Human stool fatty acids, bile acids and other anions under three diets (C18 negative mode)

Healthy adults were assigned to a controlled omnivore diet or to Modulen, a fiber-free enteral formula, while a third group kept their own vegan diet as outpatients. Stool was profiled by C18 reversed-phase LC-MS in negative mode. The protocol included an antibiotic course and a polyethylene glycol bowel purge to deplete gut bacteria, and samples from across the study are combined.

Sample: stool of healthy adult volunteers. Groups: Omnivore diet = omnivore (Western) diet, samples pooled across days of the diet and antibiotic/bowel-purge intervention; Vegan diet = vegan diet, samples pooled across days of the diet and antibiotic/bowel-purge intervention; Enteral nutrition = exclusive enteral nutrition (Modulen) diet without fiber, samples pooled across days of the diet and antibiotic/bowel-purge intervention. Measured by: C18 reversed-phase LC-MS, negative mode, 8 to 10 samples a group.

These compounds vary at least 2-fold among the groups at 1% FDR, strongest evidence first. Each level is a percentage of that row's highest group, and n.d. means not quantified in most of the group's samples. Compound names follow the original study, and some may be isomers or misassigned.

name	Omnivore diet	Vegan diet	Enteral nutrition
Oleanolic acid	100	58	<1
Phytanic acid	11	2	100
1,7-Dimethyluric acid	33	100	1
Capric acid	10	20	100
13-HODE	28	100	10
Docosapentaenoic acid	38	8	100
Glucose or Fructose or Galactose	80	100	18
Adrenic acid	100	14	77
Hydrocinnamic acid	23	100	6
Palmitoylethanolamide	12	12	100
5-Dodecenoic acid	29	12	100
20-Hydroxyecdysone	6	100	2
Cinnamoylglycine	40	7	100
Eicosatrienoic acid	45	17	100
Carnosol	23	100	8
EPA	39	20	100
Taurocholic acid	9	8	100
4-Hydroxyphenylacetic acid	61	100	13
Glycolithocholic acid	24	12	100
Glycochenodeoxycholic acid	9	13	100
Glycocholic acid	8	16	100
Arachidonic acid	60	24	100
Taurochenodeoxycholic acid	7	9	100
Salicylic acid	66	100	22
DHA	56	19	100
5,6-DiHETE	18	100	19
Lauric acid	22	46	100
Myristoleic acid	40	32	100
Myristic acid	41	34	100
Maslinic acid	100	36	11
3-Methyladipic acid	61	100	21
Glycodeoxycholic acid	12	14	100
Indoleacetic acid	46	100	16
Ribothymidine	29	25	100
Deoxycholic acid	100	89	25
FA 19:1	42	38	100
N-Acetylalanine	89	100	40
N-Formylmethionine	77	100	38
Pentadecanoic acid	59	36	100
Glycoursodeoxycholic acid	28	20	100
alpha-Linolenic acid	51	100	36
17-Methyloctadecanoic acid	80	36	100
N-Acetyltyrosine	56	100	34
Porphobilinogen	37	100	33
Oxypurinol	100	86	38
Nonadecanoic acid	100	45	96
Eicosanedioic acid	60	100	41
Sebacic acid	47	100	84
Undecanedioic acid	66	100	47
Azelaic acid	45	100	43
3-Hydroxyoctanoic acid	75	100	46

Oleanolic and maslinic acid, olive triterpenes, peak on the omnivore diet. Vegan stool is highest in plant-derived carnosol, 20-hydroxyecdysone and the caffeine metabolite 1,7-dimethyluric acid. The enteral formula group shows the highest phytanic acid, a dairy-fat marker, along with conjugated bile acids and the long-chain omega-3 fatty acids EPA, DHA and docosapentaenoic acid.